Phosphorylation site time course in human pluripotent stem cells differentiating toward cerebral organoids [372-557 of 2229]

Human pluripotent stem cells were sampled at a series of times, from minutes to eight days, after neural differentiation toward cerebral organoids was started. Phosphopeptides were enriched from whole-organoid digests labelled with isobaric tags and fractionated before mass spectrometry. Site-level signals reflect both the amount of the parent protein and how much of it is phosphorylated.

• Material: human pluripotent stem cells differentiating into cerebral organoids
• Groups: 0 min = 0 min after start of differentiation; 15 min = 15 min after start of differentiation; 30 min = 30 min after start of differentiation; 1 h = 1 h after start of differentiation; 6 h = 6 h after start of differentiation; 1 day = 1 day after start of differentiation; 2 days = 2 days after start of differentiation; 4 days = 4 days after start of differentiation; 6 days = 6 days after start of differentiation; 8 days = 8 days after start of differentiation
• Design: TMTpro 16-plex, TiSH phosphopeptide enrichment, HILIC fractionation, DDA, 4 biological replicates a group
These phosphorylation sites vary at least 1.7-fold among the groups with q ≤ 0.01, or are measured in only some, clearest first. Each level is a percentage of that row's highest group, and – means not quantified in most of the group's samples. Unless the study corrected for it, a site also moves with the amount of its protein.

| Gene | Site | Accession | Protein | 0 min | 15 min | 30 min | 1 h | 6 h | 1 day | 2 days | 4 days | 6 days | 8 days |
| --- | --- | --- | --- | --- | --- | --- | --- | --- | --- | --- | --- | --- | --- |
| CRYBG1 | S157 | Q9Y4K1 | Beta/gamma crystallin domain-containing protein 1 | 100 | 99 | 97 | 98 | 88 | 57 | 36 | 36 | 31 | 31 |
| OSBPL11 | S189 | Q9BXB4 | Oxysterol-binding protein-related protein 11 | 36 | 38 | 39 | 40 | 40 | 53 | 78 | 100 | 96 | 95 |
| TJP2 | T1027 | Q9UDY2 | Tight junction protein 2 | 100 | 98 | 92 | 91 | 94 | 76 | 57 | 40 | 39 | 39 |
| NOS1 | S291 | C9J5P6 | Nitric oxide synthase | 99 | 100 | 96 | 100 | 95 | 90 | 57 | 27 | 26 | 37 |
| SOX5 | S21 | P35711 | Transcription factor SOX-5 | 26 | 26 | 25 | 25 | 31 | 43 | 66 | 90 | 91 | 100 |
| CHGA | S333 | P10645 | Chromogranin-A | 100 | 92 | 98 | 93 | 84 | 49 | 30 | 27 | 27 | 36 |
| PRRT3 | S815 | Q5FWE3 | Proline-rich transmembrane protein 3 | 86 | 84 | 82 | 83 | 100 | 95 | 84 | 60 | 46 | 41 |
| DCX | S287 | O43602 | Neuronal migration protein doublecortin | 16 | 18 | 19 | 18 | 19 | 23 | 21 | 20 | 54 | 100 |
| SRRM2 | T2599 | Q9UQ35 | Serine/arginine repetitive matrix protein 2 | 93 | 83 | 86 | 100 | 86 | 79 | 73 | 41 | 39 | 36 |
| BEND3 | S92 | Q5T5X7 | BEN domain-containing protein 3 | 83 | 96 | 92 | 100 | 77 | 70 | 60 | 26 | 24 | 27 |
| SQSTM1 | T269 | Q13501 | Sequestosome-1 | 100 | 93 | 98 | 98 | 84 | 55 | 42 | 39 | 40 | 41 |
| DPYSL2 | T13 | Q16555 | Dihydropyrimidinase-related protein 2 | 94 | 97 | 100 | 92 | 80 | 56 | 33 | 23 | 21 | 21 |
| PALM | S124 | O75781 | Paralemmin-1 | 35 | 35 | 36 | 34 | 32 | 36 | 45 | 61 | 73 | 100 |
| SVIL | T852 | O95425 | Supervillin | 27 | 31 | 32 | 30 | 29 | 31 | 36 | 61 | 86 | 100 |
| RASSF8 | S129 | Q8NHQ8 | Ras association domain-containing protein 8 | 34 | 37 | 40 | 41 | 36 | 50 | 76 | 95 | 100 | 100 |
| NAV1 | S797 | Q8NEY1 | Neuron navigator 1 | 29 | 32 | 33 | 31 | 29 | 33 | 56 | 100 | 70 | 67 |
| NHSL2 | S1143 | Q5HYW2 | NHS-like protein 2 | 93 | 100 | 97 | 95 | 93 | 68 | 55 | 44 | 37 | 29 |
| SEMA6A | S994 | Q9H2E6 | Semaphorin-6A | 100 | 86 | 95 | 86 | 90 | 67 | 46 | 30 | 31 | 42 |
| OBI1 | S570 | Q5W0B1 | ORC ubiquitin ligase 1 | 54 | 54 | 46 | 33 | 52 | 49 | 53 | 72 | 76 | 100 |
| PCDH1 | S949 | Q08174 | Protocadherin-1 | 100 | 96 | 97 | 96 | 100 | 81 | 61 | 42 | 43 | 45 |
| MTCL1 | S776 | Q9Y4B5 | Microtubule cross-linking factor 1 | 98 | 100 | 95 | 95 | 96 | 100 | 87 | 53 | 38 | 34 |
| TCEAL1 | S28 | Q15170 | Transcription elongation factor A protein-like 1 | 46 | 46 | 43 | 45 | 43 | 49 | 56 | 75 | 91 | 100 |
| MTCL1 | S77 | Q9Y4B5 | Microtubule cross-linking factor 1 | 92 | 90 | 90 | 93 | 100 | 100 | 80 | 51 | 32 | 34 |
| PHC3 | S263 | Q8NDX5 | Polyhomeotic-like protein 3 | 39 | 40 | 42 | 41 | 41 | 50 | 67 | 85 | 97 | 100 |
| ASXH1 | S503 | A0A494C1R1 | Putative Polycomb group protein ASXL1 | 43 | 44 | 44 | 46 | 44 | 56 | 76 | 98 | 100 | 86 |
| TJP3 | S856 | O95049 | Tight junction protein ZO-3 | 96 | 100 | 97 | 98 | 95 | 84 | 73 | 55 | 42 | 37 |
| SH3BP4 | S279 | Q9P0V3 | SH3 domain-binding protein 4 | 100 | 96 | 91 | 92 | 93 | 86 | 60 | 41 | 39 | 46 |
| PHF6 | S199 | Q8IWS0 | PHD finger protein 6 | 45 | 45 | 48 | 47 | 47 | 54 | 70 | 93 | 100 | 97 |
| TMBIM1 | S83 | Q969X1 | Protein lifeguard 3 | 89 | 92 | 100 | 96 | 83 | 83 | 69 | 46 | 35 | 37 |
| BCL9 | T115 | O00512 | B-cell CLL/lymphoma 9 protein | 31 | 30 | 30 | 30 | 38 | 49 | 67 | 81 | 100 | 87 |
| COIL | T303 | P38432 | Coilin | 100 | 85 | 83 | 93 | 92 | 86 | 69 | 46 | 42 | 39 |
| PRDM14 | S173 | Q9GZV8 | PR domain zinc finger protein 14 | 98 | 100 | 81 | 97 | 69 | 53 | 43 | 26 | 24 | 26 |
| LIMA1 | S374 | Q9UHB6 | LIM domain and actin-binding protein 1 | 97 | 100 | 97 | 98 | 96 | 80 | 58 | 43 | 40 | 37 |
| NR6A1 | S191 | Q15406 | Nuclear receptor subfamily 6 group A member 1 | 38 | 40 | 39 | 39 | 44 | 61 | 89 | 100 | 78 | 62 |
| ZNF217 | S795 | O75362 | Zinc finger protein 217 | 74 | 74 | 74 | 74 | 75 | 87 | 100 | 70 | 51 | 41 |
| SHANK2 | S475 | Q9UPX8 | SH3 and multiple ankyrin repeat domains protein 2 | 100 | 82 | 81 | 83 | 86 | 61 | 38 | 25 | 23 | 20 |
| ZNF768 | S83 | Q9H5H4 | Zinc finger protein 768 | 45 | 45 | 46 | 46 | 46 | 49 | 55 | 79 | 95 | 100 |
| ZSCAN10 | S27 | Q96SZ4 | Zinc finger and SCAN domain-containing protein 10 | 100 | 99 | 96 | 98 | 91 | 78 | 51 | 37 | 34 | 41 |
| SVIL | S245 | O95425 | Supervillin | 32 | 32 | 32 | 30 | 30 | 33 | 43 | 63 | 78 | 100 |
| DCLK1 | S307 | O15075 | Serine/threonine-protein kinase DCLK1 | 29 | 30 | 30 | 29 | 29 | 27 | 34 | 44 | 61 | 100 |
| IRX1 | S447 | P78414 | Iroquois-class homeodomain protein IRX-1 | 81 | 80 | 78 | 69 | 81 | 100 | 79 | 36 | 22 | 25 |
| KIF1B | S1057 | O60333 | Kinesin-like protein | 31 | 34 | 34 | 37 | 32 | 35 | 45 | 74 | 82 | 100 |
| PPIP5K2 | S1006 | O43314 | Inositol hexakisphosphate and diphosphoinositol-pentakisphosphate kinase 2 | 42 | 40 | 40 | 41 | 44 | 46 | 58 | 78 | 82 | 100 |
| L1TD1 | S565 | Q5T7N2 | LINE-1 type transposase domain-containing protein 1 | 94 | 98 | 97 | 100 | 87 | 60 | 38 | 27 | 27 | 27 |
| ZNF217 | S570 | O75362 | Zinc finger protein 217 | 93 | 94 | 90 | 89 | 95 | 100 | 98 | 59 | 43 | 35 |
| MAP1B | S832 | P46821 | Microtubule-associated protein 1B | 42 | 35 | 35 | 36 | 39 | 46 | 54 | 84 | 92 | 100 |
| KIF21A | S854 | Q7Z4S6 | Kinesin-like protein KIF21A | 33 | 31 | 32 | 34 | 32 | 30 | 42 | 75 | 100 | 100 |
| RAB25 | S184 | P57735 | Ras-related protein Rab-25 | 89 | 100 | 98 | 93 | 80 | 75 | 53 | 37 | 37 | 26 |
| BCL9L | S21 | Q86UU0 | B-cell CLL/lymphoma 9-like protein | 95 | 97 | 94 | 96 | 100 | 88 | 70 | 54 | 43 | 45 |
| RRBP1 | T275 | Q9P2E9 | Ribosome-binding protein 1 | 97 | 98 | 100 | 98 | 93 | 86 | 73 | 50 | 42 | 42 |
| NAV1 | S754 | Q8NEY1 | Neuron navigator 1 | 38 | 42 | 42 | 38 | 40 | 48 | 71 | 100 | 91 | 91 |
| ARVCF | S916 | O00192 | Armadillo repeat protein deleted in velo-cardio-facial syndrome | 31 | 29 | 31 | 35 | 28 | 40 | 36 | 59 | 95 | 100 |
| CLDN6 | S203 | P56747 | Claudin-6 | 87 | 93 | 99 | 100 | 79 | 59 | 42 | 38 | 35 | 37 |
| SHANK2 | S727 | H7C1X5 | SH3 and multiple ankyrin repeat domains protein 2 | 94 | 100 | 97 | 99 | 87 | 71 | 59 | 45 | 42 | 44 |
| ABCD3 | S40 | P28288 | ATP-binding cassette sub-family D member 3 | 91 | 91 | 94 | 100 | 80 | 58 | 49 | 43 | 38 | 38 |
| TJP2 | S966 | Q9UDY2 | Tight junction protein 2 | 94 | 100 | 95 | 95 | 98 | 81 | 63 | 44 | 42 | 41 |
| HELLS | S503 | Q9NRZ9 | Lymphoid-specific helicase | 96 | 96 | 96 | 97 | 97 | 100 | 85 | 49 | 49 | 38 |
| ZNF608 | S627 | Q9ULD9 | Zinc finger protein 608 | 48 | 49 | 50 | 46 | 48 | 54 | 70 | 100 | 83 | 79 |
| RRBP1 | S615 | Q9P2E9 | Ribosome-binding protein 1 | 98 | 100 | 99 | 93 | 92 | 76 | 63 | 45 | 42 | 40 |
| HP1BP3 | S156 | Q5SSJ5 | Heterochromatin protein 1-binding protein 3 | 41 | 42 | 42 | 41 | 43 | 48 | 54 | 71 | 85 | 100 |
| FARP1 | T24 | Q9Y4F1 | FERM, RhoGEF and pleckstrin domain-containing protein 1 | 47 | 50 | 49 | 49 | 48 | 52 | 60 | 78 | 89 | 100 |
| SALL4 | S815 | Q9UJQ4 | Sal-like protein 4 | 60 | 68 | 52 | 25 | 69 | 83 | 99 | 100 | 65 | 61 |
| KBTBD11 | S314 | O94819 | Kelch repeat and BTB domain-containing protein 11 | 37 | 35 | 39 | 38 | 33 | 43 | 50 | 74 | 97 | 100 |
| MAGI1 | S1282 | Q96QZ7 | Membrane-associated guanylate kinase, WW and PDZ domain-containing protein 1 | 97 | 100 | 98 | 92 | 96 | 93 | 80 | 41 | 42 | 49 |
| RAI1 | S1374 | Q7Z5J4 | Retinoic acid-induced protein 1 | 30 | 30 | 31 | 30 | 30 | 39 | 63 | 88 | 93 | 100 |
| C16orf87 | S91 | Q6PH81 | UPF0547 protein C16orf87 | 42 | 37 | 37 | 49 | 48 | 66 | 73 | 74 | 94 | 100 |
| STAP2 | S289 | Q9UGK3 | Signal-transducing adaptor protein 2 | 83 | 100 | 94 | 90 | 73 | 71 | 39 | 35 | 36 | 35 |
| UBE2J1 | S266 | Q9Y385 | Ubiquitin-conjugating enzyme E2 J1 | 41 | 43 | 44 | 47 | 44 | 52 | 72 | 83 | 84 | 100 |
| DCAF5 | S794 | Q96JK2 | DDB1- and CUL4-associated factor 5 | 44 | 43 | 43 | 43 | 45 | 40 | 46 | 68 | 88 | 100 |
| BCL9 | S857 | O00512 | B-cell CLL/lymphoma 9 protein | 47 | 40 | 39 | 41 | 50 | 62 | 87 | 100 | 91 | 100 |
| FGF13 | S208 | Q92913 | Fibroblast growth factor 13 | 27 | 29 | 29 | 29 | 29 | 30 | 40 | 52 | 60 | 100 |
| NOVA1 | S154 | P51513 | RNA-binding protein Nova-1 | 48 | 48 | 49 | 47 | 48 | 63 | 83 | 89 | 98 | 100 |
| SLC7A3 | S618 | Q8WY07 | Cationic amino acid transporter 3 | 90 | 95 | 100 | 88 | 87 | 82 | 59 | 49 | 48 | 33 |
| PI4KB | S511 | Q9UBF8 | Phosphatidylinositol 4-kinase beta | 41 | 37 | 42 | 46 | 42 | 51 | 70 | 100 | 88 | 93 |
| GPCPD1 | S175 | Q9NPB8 | Glycerophosphocholine phosphodiesterase GPCPD1 | 35 | 35 | 37 | 34 | 35 | 39 | 39 | 46 | 61 | 100 |
| ZNF483 | S434 | Q8TF39 | Zinc finger protein 483 | 79 | 91 | 90 | 100 | 80 | 76 | 59 | 58 | 47 | 40 |
| EPB41L4A | S402 | Q9HCS5 | Band 4.1-like protein 4A | 23 | 21 | 22 | 21 | 22 | 26 | 45 | 55 | 83 | 100 |
| RAP1GAP2 | S558 | Q684P5 | Rap1 GTPase-activating protein 2 | 95 | 100 | 97 | 98 | 88 | 68 | 48 | 36 | 42 | 47 |
| MTCL1 | S778 | Q9Y4B5 | Microtubule cross-linking factor 1 | 95 | 100 | 96 | 93 | 93 | 97 | 85 | 48 | 37 | 36 |
| NOLC1 | T597 | Q14978 | Nucleolar and coiled-body phosphoprotein 1 | 100 | 99 | 94 | 89 | 99 | 89 | 82 | 48 | 45 | 40 |
| TNKS1BP1 | S429 | Q9C0C2 | 182 kDa tankyrase-1-binding protein | 39 | 39 | 42 | 45 | 40 | 47 | 86 | 100 | 81 | 75 |
| ORC1 | S311 | Q13415 | Origin recognition complex subunit 1 | 95 | 96 | 94 | 91 | 100 | 73 | 62 | 48 | 44 | 39 |
| DTL | T429 | Q9NZJ0 | Denticleless protein homolog | 94 | 97 | 94 | 100 | 100 | 99 | 89 | 56 | 49 | 40 |
| MYBBP1A | S1241 | Q9BQG0 | Myb-binding protein 1A | 100 | 88 | 79 | 78 | 97 | 88 | 73 | 51 | 42 | 38 |
| GNAS | S352 | P63092 | Guanine nucleotide-binding protein G(s) subunit alpha isoforms short | 36 | 38 | 40 | 40 | 37 | 44 | 42 | 51 | 78 | 100 |
| EP400 | T2294 | Q96L91 | E1A-binding protein p400 | 100 | 99 | 96 | 93 | 88 | 70 | 51 | 41 | 47 | 45 |
| MAP2 | T1619 | P11137 | Microtubule-associated protein 2 | 25 | 25 | 23 | 25 | 29 | 41 | 46 | 51 | 74 | 100 |
| BCL9L | S991 | Q86UU0 | B-cell CLL/lymphoma 9-like protein | 85 | 78 | 86 | 100 | 74 | 62 | 48 | 44 | 39 | 43 |
| CENPI | S284 | Q92674 | Centromere protein I | 45 | 46 | 47 | 45 | 43 | 43 | 50 | 74 | 87 | 100 |
| KRT8 | S24 | P05787 | Keratin, type II cytoskeletal 8 | 88 | 100 | 98 | 98 | 90 | 77 | 62 | 48 | 42 | 38 |
| CDK16 | S138 | Q00536 | Cyclin-dependent kinase 16 | 33 | 33 | 34 | 34 | 34 | 42 | 45 | 59 | 76 | 100 |
| SEPTIN9 | S327 | Q9UHD8 | Septin-9 | 31 | 29 | 36 | 42 | 32 | 36 | 45 | 83 | 100 | 69 |
| SLC38A1 | S52 | Q9H2H9 | Sodium-coupled neutral amino acid symporter 1 | 93 | 90 | 97 | 100 | 85 | 74 | 67 | 52 | 64 | 38 |
| PRKAB1 | S24 | Q9Y478 | 5'-AMP-activated protein kinase subunit beta-1 | 43 | 41 | 42 | 47 | 45 | 49 | 57 | 69 | 85 | 100 |
| EIF4G1 | S704 | Q04637 | Eukaryotic translation initiation factor 4 gamma 1 | 31 | 30 | 33 | 40 | 48 | 38 | 53 | 63 | 81 | 100 |
| CFL1 | S3 | P23528 | Cofilin-1 | 48 | 40 | 37 | 38 | 53 | 52 | 59 | 77 | 84 | 100 |
| BAZ1A | T731 | Q9NRL2 | Bromodomain adjacent to zinc finger domain protein 1A | 42 | 42 | 44 | 44 | 40 | 43 | 53 | 71 | 92 | 100 |
| S1PR2 | S333 | O95136 | Sphingosine 1-phosphate receptor 2 | 47 | 48 | 49 | 46 | 48 | 54 | 74 | 100 | 93 | 97 |
| MARCKSL1 | S104 | P49006 | MARCKS-related protein | 21 | 26 | 24 | 31 | 22 | 24 | 34 | 73 | 94 | 100 |
| LENG8 | S427 | Q96PV6 | Leukocyte receptor cluster member 8 | 100 | 94 | 93 | 84 | 88 | 79 | 74 | 53 | 50 | 40 |
| SEMA6D | S734 | Q8NFY4 | Semaphorin-6D | 100 | 100 | 90 | 96 | 86 | 52 | 29 | 31 | 32 | 39 |
| TNKS1BP1 | S1545 | Q9C0C2 | 182 kDa tankyrase-1-binding protein | 38 | 36 | 38 | 44 | 39 | 54 | 81 | 100 | 95 | 90 |
| ENAH | T502 | Q8N8S7 | Protein enabled homolog | 30 | 31 | 31 | 33 | 33 | 38 | 38 | 58 | 85 | 100 |
| PPM1H | S221 | Q9ULR3 | Protein phosphatase 1H | 100 | 94 | 92 | 93 | 89 | 70 | 49 | 39 | 50 | 55 |
| TPBG | S418 | Q13641 | Trophoblast glycoprotein | 34 | 38 | 40 | 39 | 40 | 55 | 78 | 80 | 86 | 100 |
| FLNC | S2233 | Q14315 | Filamin-C | 28 | 26 | 25 | 29 | 28 | 45 | 51 | 53 | 85 | 100 |
| FOXO1 | S329 | Q12778 | Forkhead box protein O1 | 95 | 100 | 98 | 94 | 92 | 61 | 54 | 46 | 46 | 42 |
| WDR44 | S561 | Q5JSH3 | WD repeat-containing protein 44 | 97 | 100 | 99 | 92 | 77 | 59 | 43 | 42 | 48 | 50 |
| HNRNPUL2 | S185 | Q1KMD3 | Heterogeneous nuclear ribonucleoprotein U-like protein 2 | 41 | 42 | 42 | 40 | 42 | 43 | 47 | 70 | 80 | 100 |
| SQSTM1 | S272 | Q13501 | Sequestosome-1 | 100 | 96 | 95 | 98 | 86 | 57 | 46 | 40 | 43 | 45 |
| NCOR1 | S1281 | O75376 | Nuclear receptor corepressor 1 | 48 | 48 | 44 | 41 | 57 | 62 | 84 | 98 | 100 | 98 |
| ATF2 | S136 | P15336 | Cyclic AMP-dependent transcription factor ATF-2 | 43 | 43 | 41 | 44 | 46 | 47 | 57 | 82 | 90 | 100 |
| ZGRF1 | S877 | Q86YA3 | Protein ZGRF1 | 78 | 83 | 80 | 80 | 80 | 100 | 80 | 48 | 37 | 32 |
| CTNNB1 | S552 | P35222 | Catenin beta-1 | 45 | 45 | 47 | 49 | 44 | 51 | 55 | 77 | 86 | 100 |
| MIS18BP1 | T147 | Q6P0N0 | Mis18-binding protein 1 | 88 | 100 | 97 | 90 | 85 | 92 | 79 | 51 | 40 | 34 |
| DST | S3968 | Q03001 | Dystonin | 38 | 39 | 38 | 40 | 38 | 41 | 42 | 69 | 94 | 100 |
| NAV1 | S695 | Q8NEY1 | Neuron navigator 1 | 29 | 39 | 42 | 37 | 30 | 48 | 71 | 96 | 100 | 74 |
| MAP4K4 | S900 | O95819 | Mitogen-activated protein kinase kinase kinase kinase 4 | 27 | 29 | 28 | 33 | 28 | 26 | 45 | 72 | 100 | 93 |
| TJP2 | S174 | Q9UDY2 | Tight junction protein 2 | 100 | 95 | 95 | 95 | 98 | 81 | 64 | 58 | 43 | 40 |
| GTF2F1 | T389 | P35269 | General transcription factor IIF subunit 1 | 100 | 94 | 92 | 94 | 94 | 81 | 62 | 53 | 46 | 42 |
| DIP2B | S100 | Q9P265 | Disco-interacting protein 2 homolog B | 35 | 38 | 36 | 36 | 38 | 40 | 37 | 58 | 82 | 100 |
| ZNF521 | S1185 | Q96K83 | Zinc finger protein 521 | 34 | 36 | 37 | 35 | 38 | 65 | 89 | 100 | 86 | 85 |
| PLCH1 | S923 | Q4KWH8 | 1-phosphatidylinositol 4,5-bisphosphate phosphodiesterase eta-1 | 39 | 39 | 43 | 44 | 40 | 44 | 53 | 100 | 96 | 77 |
| LMNA | S414 | P02545 | Prelamin-A/C | 95 | 97 | 100 | 98 | 93 | 76 | 56 | 47 | 44 | 37 |
| KDM3A | S447 | Q9Y4C1 | Lysine-specific demethylase 3A | 34 | 33 | 32 | 32 | 40 | 45 | 65 | 86 | 87 | 100 |
| CNKSR2 | S467 | Q8WXI2 | Connector enhancer of kinase suppressor of ras 2 | 97 | 93 | 96 | 90 | 90 | 100 | 77 | 52 | 39 | 41 |
| TJP2 | S978 | Q9UDY2 | Tight junction protein 2 | 100 | 82 | 88 | 94 | 91 | 80 | 60 | 41 | 35 | 33 |
| MKI67 | S2827 | P46013 | Proliferation marker protein Ki-67 | 92 | 92 | 95 | 94 | 95 | 100 | 92 | 50 | 42 | 39 |
| NOP2 | S786 | P46087 | 28S rRNA (cytosine(4447)-C(5))-methyltransferase | 99 | 94 | 93 | 90 | 100 | 85 | 76 | 56 | 49 | 45 |
| MAP1B | S1389 | P46821 | Microtubule-associated protein 1B | 38 | 38 | 39 | 38 | 36 | 39 | 47 | 61 | 82 | 100 |
| H2AX | S122 | P16104 | Histone H2AX | 97 | 99 | 100 | 95 | 80 | 57 | 53 | 44 | 43 | 37 |
| ZNF521 | S605 | Q96K83 | Zinc finger protein 521 | 36 | 37 | 38 | 38 | 41 | 61 | 100 | 92 | 75 | 79 |
| PPP1R3E | S66 | Q9H7J1 | Protein phosphatase 1 regulatory subunit 3E | 34 | 34 | 37 | 33 | 33 | 40 | 51 | 75 | 95 | 100 |
| AKAP12 | S514 | Q02952 | A-kinase anchor protein 12 | 90 | 86 | 81 | 81 | 100 | 98 | 90 | 40 | 44 | 54 |
| DCX | S339 | O43602 | Neuronal migration protein doublecortin | 22 | 23 | 22 | 21 | 25 | 27 | 28 | 30 | 67 | 100 |
| FOXP4 | S554 | Q8IVH2 | Forkhead box protein P4 | 36 | 36 | 34 | 33 | 35 | 39 | 45 | 61 | 88 | 100 |
| RRBP1 | S583 | Q9P2E9 | Ribosome-binding protein 1 | 100 | 96 | 96 | 96 | 92 | 80 | 82 | 57 | 46 | 41 |
| TP53BP1 | S1002 | Q12888 | TP53-binding protein 1 | 55 | 58 | 49 | 32 | 56 | 60 | 70 | 87 | 79 | 100 |
| EPB41L5 | S517 | Q9HCM4 | Band 4.1-like protein 5 | 40 | 41 | 41 | 40 | 41 | 54 | 80 | 100 | 93 | 100 |
| CDKL5 | S407 | O76039 | Cyclin-dependent kinase-like 5 | 97 | 100 | 99 | 97 | 90 | 79 | 56 | 45 | 43 | 44 |
| H1-10 | S2 | Q92522 | Histone H1.10 | 32 | 32 | 32 | 33 | 28 | 29 | 35 | 82 | 100 | 99 |
| MAP1B | S1265 | P46821 | Microtubule-associated protein 1B | 42 | 40 | 41 | 39 | 42 | 47 | 52 | 74 | 90 | 100 |
| DNTTIP2 | T341 | Q5QJE6 | Deoxynucleotidyltransferase terminal-interacting protein 2 | 100 | 87 | 84 | 95 | 91 | 90 | 82 | 58 | 50 | 43 |
| MAP2 | T1628 | P11137 | Microtubule-associated protein 2 | 25 | 27 | 26 | 24 | 28 | 34 | 43 | 61 | 74 | 100 |
| GREB1L | S1095 | Q9C091 | GREB1-like protein | 33 | 34 | 32 | 31 | 42 | 79 | 100 | 89 | 46 | 29 |
| CRKL | Y207 | P46109 | Crk-like protein | 50 | 55 | 54 | 52 | 57 | 69 | 86 | 100 | 88 | 84 |
| RAF1 | S43 | P04049 | RAF proto-oncogene serine/threonine-protein kinase | 43 | 38 | 46 | 49 | 43 | 51 | 77 | 97 | 100 | 83 |
| SEMA6A | T734 | Q9H2E6 | Semaphorin-6A | 90 | 100 | 90 | 85 | 86 | 64 | 44 | 31 | 34 | 41 |
| CACTIN | S21 | Q8WUQ7 | Splicing factor Cactin | 95 | 80 | 95 | 82 | 100 | 76 | 52 | 24 | 16 | 16 |
| C6orf132 | S736 | Q5T0Z8 | Uncharacterized protein C6orf132 | 100 | 100 | 99 | 97 | 99 | 82 | 61 | 44 | 36 | 40 |
| KPNA2 | S24 | P52292 | Importin subunit alpha-1 | 96 | 97 | 93 | 91 | 100 | 86 | 69 | 41 | 41 | 44 |
| BCL9 | T155 | O00512 | B-cell CLL/lymphoma 9 protein | 48 | 48 | 46 | 45 | 53 | 68 | 87 | 100 | 96 | 92 |
| BCL9 | S917 | O00512 | B-cell CLL/lymphoma 9 protein | 51 | 44 | 41 | 41 | 55 | 68 | 83 | 100 | 91 | 93 |
| ZBTB37 | T156 | Q5TC79 | Zinc finger and BTB domain-containing protein 37 | 33 | 39 | 40 | 34 | 42 | 41 | 49 | 75 | 77 | 100 |
| FOXO1 | S287 | Q12778 | Forkhead box protein O1 | 100 | 98 | 92 | 93 | 93 | 56 | 42 | 31 | 32 | 34 |
| LDB2 | S263 | O43679 | LIM domain-binding protein 2 | 93 | 100 | 100 | 100 | 92 | 79 | 64 | 50 | 35 | 38 |
| RSL1D1 | S427 | O76021 | Ribosomal L1 domain-containing protein 1 | 100 | 91 | 83 | 85 | 96 | 85 | 76 | 52 | 45 | 39 |
| IRF2BP2 | S360 | Q7Z5L9 | Interferon regulatory factor 2-binding protein 2 | 48 | 48 | 49 | 49 | 49 | 51 | 53 | 58 | 83 | 100 |
| ASAP3 | S862 | Q8TDY4 | Arf-GAP with SH3 domain, ANK repeat and PH domain-containing protein 3 | 88 | 94 | 96 | 96 | 86 | 68 | 47 | 40 | 58 | 100 |
| BAIAP2 | S366 | Q9UQB8 | BAR/IMD domain-containing adapter protein 2 | 44 | 44 | 43 | 44 | 47 | 47 | 54 | 67 | 91 | 100 |
| LAMTOR1 | S27 | Q6IAA8 | Ragulator complex protein LAMTOR1 | 100 | 96 | 91 | 87 | 100 | 84 | 64 | 43 | 42 | 51 |
| DOCK7 | S929 | Q96N67 | Dedicator of cytokinesis protein 7 | 44 | 42 | 42 | 43 | 43 | 50 | 62 | 90 | 100 | 99 |
| SLFN13 | S170 | Q68D06 | Schlafen family member 13 | 100 | 98 | 97 | 99 | 96 | 74 | 51 | 40 | 38 | 44 |
| INO80E | T90 | Q8NBZ0 | INO80 complex subunit E | 95 | 88 | 94 | 100 | 90 | 87 | 72 | 52 | 51 | 43 |
| RSL1D1 | T465 | O76021 | Ribosomal L1 domain-containing protein 1 | 100 | 94 | 93 | 73 | 99 | 76 | 64 | 43 | 38 | 31 |
| PALLD | S1104 | Q8WX93 | Palladin | 45 | 46 | 46 | 46 | 46 | 60 | 74 | 81 | 100 | 93 |
| CD44 | S706 | P16070 | CD44 antigen | 87 | 94 | 90 | 89 | 90 | 100 | 73 | 59 | 39 | 40 |
| HNRNPA1 | S199 | P09651 | Heterogeneous nuclear ribonucleoprotein A1 | 46 | 50 | 47 | 45 | 55 | 66 | 67 | 76 | 90 | 100 |
| TTC28 | S2224 | Q96AY4 | Tetratricopeptide repeat protein 28 | 35 | 30 | 34 | 34 | 34 | 39 | 55 | 81 | 100 | 80 |
| SETDB1 | S1066 | Q15047 | Histone-lysine N-methyltransferase SETDB1 | 100 | 98 | 98 | 99 | 99 | 94 | 91 | 67 | 58 | 49 |
| TLK2 | S73 | Q86UE8 | Serine/threonine-protein kinase tousled-like 2 | 44 | 53 | 38 | 29 | 52 | 59 | 70 | 99 | 83 | 100 |
| OCLN | T376 | Q16625 | Occludin | 94 | 97 | 96 | 100 | 88 | 76 | 66 | 42 | 45 | 43 |
| SH3GL1 | S288 | Q99961 | Endophilin-A2 | 30 | 37 | 34 | 39 | 33 | 34 | 41 | 81 | 100 | 99 |
| SHROOM3 | S1242 | Q8TF72 | Protein Shroom3 | 44 | 46 | 45 | 40 | 42 | 45 | 56 | 88 | 96 | 100 |
| MAP1B | T1788 | P46821 | Microtubule-associated protein 1B | 32 | 32 | 35 | 38 | 31 | 38 | 52 | 65 | 99 | 100 |
| CETN2 | S20 | P41208 | Centrin-2 | 46 | 46 | 46 | 43 | 44 | 51 | 59 | 73 | 79 | 100 |
| ZMYND8 | S406 | Q9ULU4 | MYND-type zinc finger-containing chromatin reader ZMYND8 | 97 | 94 | 97 | 97 | 100 | 92 | 79 | 68 | 57 | 51 |
| TJP2 | S461 | Q9UDY2 | Tight junction protein 2 | 97 | 99 | 100 | 96 | 100 | 74 | 63 | 45 | 40 | 39 |
| ENSA | S108 | O43768 | Alpha-endosulfine | 32 | 30 | 31 | 35 | 28 | 30 | 45 | 92 | 80 | 100 |
| CHD7 | T2551 | Q9P2D1 | Chromodomain-helicase-DNA-binding protein 7 | 40 | 42 | 43 | 41 | 43 | 50 | 72 | 91 | 88 | 100 |
| IQGAP2 | S685 | Q13576 | Ras GTPase-activating-like protein IQGAP2 | 41 | 37 | 42 | 39 | 41 | 51 | 57 | 94 | 100 | 87 |
| NASP | S189 | P49321 | Nuclear autoantigenic sperm protein | 97 | 100 | 100 | 80 | 100 | 90 | 94 | 61 | 48 | 40 |
| MIS18BP1 | T149 | Q6P0N0 | Mis18-binding protein 1 | 100 | 90 | 87 | 99 | 95 | 89 | 81 | 51 | 39 | 39 |
| PDCD4 | S76 | Q53EL6 | Programmed cell death protein 4 | 35 | 41 | 41 | 42 | 37 | 48 | 42 | 78 | 85 | 100 |
| COBL | S347 | O75128 | Protein cordon-bleu | 100 | 93 | 90 | 95 | 83 | 56 | 45 | 41 | 35 | 37 |
| ADD3 | S693 | Q9UEY8 | Gamma-adducin | 26 | 28 | 31 | 35 | 32 | 41 | 49 | 86 | 100 | 98 |